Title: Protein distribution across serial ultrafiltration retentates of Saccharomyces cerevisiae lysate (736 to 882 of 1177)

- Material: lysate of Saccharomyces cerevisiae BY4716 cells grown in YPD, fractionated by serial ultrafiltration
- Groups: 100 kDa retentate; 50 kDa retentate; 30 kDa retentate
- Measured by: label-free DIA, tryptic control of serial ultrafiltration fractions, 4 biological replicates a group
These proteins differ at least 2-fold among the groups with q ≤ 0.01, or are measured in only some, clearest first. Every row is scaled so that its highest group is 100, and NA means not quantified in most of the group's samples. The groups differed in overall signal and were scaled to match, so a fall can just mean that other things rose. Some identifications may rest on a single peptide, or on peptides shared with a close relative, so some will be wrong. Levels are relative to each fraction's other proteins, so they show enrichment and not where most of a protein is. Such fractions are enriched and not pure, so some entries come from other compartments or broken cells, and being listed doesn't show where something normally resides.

Gene,Protein id,Protein,100 kDa retentate,50 kDa retentate,30 kDa retentate
GCY1,P14065,Glycerol 2-dehydrogenase (NADP(+)),20,60,100
FPR2,P32472,Peptidyl-prolyl cis-trans isomerase FPR2,39,59,100
HEH2,Q03281,Inner nuclear membrane protein HEH2,100,NA,18
ASK10,P48361,Activator of SKN7 protein 10,32,59,100
VMA1,P17255,V-type proton ATPase catalytic subunit A,100,71,31
COA4,Q05809,Cytochrome oxidase assembly factor 4,38,71,100
CPR1,P14832,Peptidyl-prolyl cis-trans isomerase,25,45,100
DBP10,Q12389,ATP-dependent RNA helicase DBP10,100,NA,32
HSP12,P22943,12 kDa heat shock protein,38,54,100
PDA1,P16387,"Pyruvate dehydrogenase E1 component subunit alpha, mitochondrial",100,41,58
PRE10,P21242,Probable proteasome subunit alpha type-7,100,16,39
NSP1,P14907,Nucleoporin NSP1,41,60,100
YLR179C,Q06252,Uncharacterized protein YLR179C,33,56,100
SNF6,P18888,Transcription regulatory protein SNF6,100,32,78
GLO3,P38682,ADP-ribosylation factor GTPase-activating protein GLO3,43,66,100
MES1,P00958,"Methionine--tRNA ligase, cytoplasmic",100,67,33
RCR2,Q03446,Protein RCR2,NA,30,100
NVJ2,Q06833,Nucleus-vacuole junction protein 2,39,38,100
YDR341C,Q05506,"Arginine--tRNA ligase, cytoplasmic",100,78,29
MLP1,Q02455,Protein MLP1,100,48,49
KRE9,P39005,Cell wall synthesis protein KRE9,32,48,100
TGL1,P34163,Sterol esterase TGL1,100,29,66
MOT2,P34909,General negative regulator of transcription subunit 4,49,36,100
DYN2,Q02647,"Dynein light chain 1, cytoplasmic",26,100,83
MHP1,P43638,MAP-homologous protein 1,40,82,100
YJR012C,P47087,Uncharacterized protein YJR012C,33,100,36
ESF2,P53743,Pre-rRNA-processing protein ESF2,33,44,100
TIM44,Q01852,Mitochondrial import inner membrane translocase subunit TIM44,100,NA,32
MRN1,Q08925,RNA-binding protein MRN1,48,100,44
MSN4,P33749,Zinc finger protein MSN4,40,42,100
GCG1,P32656,Glutathione-specific gamma-glutamylcyclotransferase,27,42,100
ACB1,P31787,Acyl-CoA-binding protein,27,57,100
VAM3,Q12241,Syntaxin VAM3,69,35,100
PLB2,Q03674,Lysophospholipase 2,100,35,NA
HMG2,P12684,3-hydroxy-3-methylglutaryl-coenzyme A reductase 2,38,53,100
SSD1,P24276,Protein SSD1,100,37,50
SEC65,P29478,Signal recognition particle subunit SEC65,100,39,53
YJL218W,P40892,Putative acetyltransferase YJL218W,96,100,30
SDC1,Q03323,COMPASS component SDC1,43,73,100
APA1,P16550,Protein APA1,78,100,25
DNF1,P32660,Phospholipid-transporting ATPase DNF1,26,NA,100
HAM1,P47119,Inosine triphosphate pyrophosphatase,38,100,94
BUD13,P46947,Pre-mRNA-splicing factor CWC26,35,56,100
MED2,Q12124,Mediator of RNA polymerase II transcription subunit 2,100,30,93
RAP1,P11938,DNA-binding protein RAP1,75,100,44
URA1,P28272,Dihydroorotate dehydrogenase (fumarate),47,100,23
PTI1,P39927,Protein PTI1,24,50,100
DOT5,P40553,Peroxiredoxin DOT5,35,44,100
TRP1,P00912,N-(5'-phosphoribosyl)anthranilate isomerase,37,55,100
GYL1,Q04322,Probable GTPase-activating protein GYL1,31,53,100
LSM7,P53905,LSM complex subunit LSM7,37,50,100
TSA1,P34760,Peroxiredoxin TSA1,100,58,27
GOS1,P38736,Golgi SNAP receptor complex member 1,97,44,100
ERG13,P54839,Hydroxymethylglutaryl-CoA synthase,61,100,16
HSP104,P31539,Heat shock protein 104,100,60,45
IWR1,Q07532,RNA polymerase II nuclear localization protein IWR1,100,49,34
YDL124W,Q07551,NADPH-dependent alpha-keto amide reductase,17,71,100
RPA43,P46669,DNA-directed RNA polymerase I subunit RPA43,100,33,44
GET2,P40056,Golgi to ER traffic protein 2,100,73,39
YJR142W,P47173,Uncharacterized protein YJR142W,85,100,20
RNR4,P49723,Ribonucleoside-diphosphate reductase small chain 2,100,93,22
NTH1,P32356,Cytosolic neutral trehalase,71,42,100
BNA1,P47096,"3-hydroxyanthranilate 3,4-dioxygenase",44,100,67
ESF1,Q06344,Pre-rRNA-processing protein ESF1,42,88,100
NIP1,P32497,Eukaryotic translation initiation factor 3 subunit C,100,41,96
CRN1,Q06440,Coronin-like protein,87,100,47
KRR1,P25586,KRR1 small subunit processome component,100,40,35
SUM1,P46676,Suppressor of mar1-1 protein,39,70,100
CBC2,Q08920,Nuclear cap-binding protein subunit 2,100,36,55
LHP1,P33399,La protein homolog,52,100,44
DUS3,Q06053,tRNA-dihydrouridine(47) synthase [NAD(P)(+)],100,68,31
TIM10,P87108,Mitochondrial import inner membrane translocase subunit TIM10,43,96,100
LSG1,P53145,Large subunit GTPase 1,100,85,43
MPP6,P53725,M-phase phosphoprotein 6 homolog,28,100,59
YLR407W,Q06070,Uncharacterized protein YLR407W,100,NA,30
SNU71,P53207,U1 small nuclear ribonucleoprotein component SNU71,NA,31,100
RDL1,Q12305,Thiosulfate:glutathione sulfurtransferase,43,53,100
CCP1,P00431,"Cytochrome c peroxidase, mitochondrial",38,80,100
MGM101,P32787,Mitochondrial genome maintenance protein MGM101,100,37,64
HEM12,P32347,Uroporphyrinogen decarboxylase,50,100,17
PAN1,P32521,Actin cytoskeleton-regulatory complex protein PAN1,62,100,48
KRI1,P42846,Protein KRI1,48,81,100
TAF5,P38129,SAGA complex/transcription factor TFIID complex subunit TAF5,100,NA,29
YJL049W,P47048,Uncharacterized protein YJL049W,39,47,100
YER156C,P40093,MYG1 protein YER156C,64,100,21
CDC55,Q00362,Protein phosphatase PP2A regulatory subunit B,100,41,31
AVT1,P47082,Vacuolar amino acid transporter 1,100,51,32
SAM1,P10659,S-adenosylmethionine synthase 1,100,57,18
YMR099C,Q03161,Glucose-6-phosphate 1-epimerase,17,36,100
PFY1,P07274,Profilin,34,100,48
IOC4,Q04213,ISWI one complex protein 4,100,41,26
SED5,Q01590,Integral membrane protein SED5,NA,35,100
SHP1,P34223,UBX domain-containing protein 1,46,98,100
HUB1,Q6Q546,Ubiquitin-like modifier HUB1,36,52,100
HER1,Q12276,HMG2-induced ER-remodeling protein 1,46,69,100
SPE2,P21182,S-adenosylmethionine decarboxylase proenzyme,71,100,36
RDS2,P19541,Regulator of drug sensitivity 2,NA,25,100
GPM3,Q12326,Phosphoglycerate mutase 3,NA,28,100
YPR1,Q12458,Aldehyde reductase YPR1,19,29,100
RFA2,P26754,Replication factor A protein 2,87,100,46
MRP8,P35719,Uncharacterized protein MRP8,100,74,44
ZEO1,Q08245,Protein ZEO1,39,51,100
NIT3,P49954,Omega-amidase NIT3,31,100,65
DRS1,P32892,ATP-dependent RNA helicase DRS1,100,45,28
CSL4,P53859,Exosome complex component CSL4,100,46,51
LYS9,P38999,"Saccharopine dehydrogenase [NADP(+), L-glutamate-forming]",100,100,22
RPP2A,P05319,Large ribosomal subunit protein P2A,100,59,33
SGM1,P47166,Protein SGM1,58,100,48
FYV8,P46949,Protein FYV8,48,100,73
MLC1,P53141,Myosin light chain 1,38,41,100
ALF1,P53904,Tubulin-specific chaperone B,47,100,65
RTN2,Q12443,Reticulon-like protein 2,42,92,100
ATX1,P38636,Copper chaperone ATX1,34,49,100
ILV5,P06168,"Ketol-acid reductoisomerase, mitochondrial",26,100,21
LSM4,P40070,LSM complex subunit LSM4,100,32,36
SKP1,P52286,Suppressor of kinetochore protein 1,47,100,90
PAC10,P48363,Prefoldin subunit 3,100,81,39
SIL1,Q08199,Nucleotide exchange factor SIL1,60,100,41
IES2,P40154,Ino eighty subunit 2,33,100,74
UBX4,P54730,UBX domain-containing protein 4,100,52,43
SFT2,P38166,Protein transport protein SFT2,100,36,31
YAP3,P38749,AP-1-like transcription factor YAP3,43,61,100
DRE2,P36152,Fe-S cluster assembly protein DRE2,43,100,58
FIP1,P45976,Pre-mRNA polyadenylation factor FIP1,67,100,34
YOR020W-A,Q3E824,Uncharacterized protein YOR020W-A,35,37,100
TUB1,P09733,Tubulin alpha-1 chain,100,27,NA
ADE57,P07244,"Bifunctional purine biosynthetic protein ADE5,7",100,86,36
BOL1,Q3E793,BolA-like protein 1,32,64,100
RPL34B,P40525,Large ribosomal subunit protein eL34B,34,100,91
TPD3,P31383,Protein phosphatase PP2A regulatory subunit A,100,35,42
AZF1,P41696,Transcription factor AZF1,42,44,100
RLI1,Q03195,Translation initiation factor RLI1,100,44,35
SWA2,Q06677,Auxilin-like clathrin uncoating factor SWA2,49,68,100
SSK2,P53599,MAP kinase kinase kinase SSK2,NA,36,100
CAM1,P29547,Elongation factor 1-gamma 1,57,42,100
ASF1,P32447,Histone chaperone ASF1,88,100,42
NOP12,Q08208,Nucleolar protein 12,100,49,77
CSA1,Q06616,CDC5 pindle pole body anchor protein 1,40,85,100
RPS19A,P07280,Small ribosomal subunit protein eS19A,100,NA,40
UBP3,Q01477,Ubiquitin carboxyl-terminal hydrolase 3,40,54,100
IPP1,P00817,Inorganic pyrophosphatase,43,100,43
NBA1,Q08229,Protein NBA1,48,93,100
YMR074C,Q04773,Uncharacterized protein YMR074C,43,66,100
CDC3,P32457,Cell division control protein 3,61,40,100
MXR2,P25566,Peptide methionine sulfoxide reductase 2,46,78,100
SPC19,Q03954,DASH complex subunit SPC19,40,100,75
GPP1,P41277,Glycerol-1-phosphate phosphohydrolase 1,32,63,100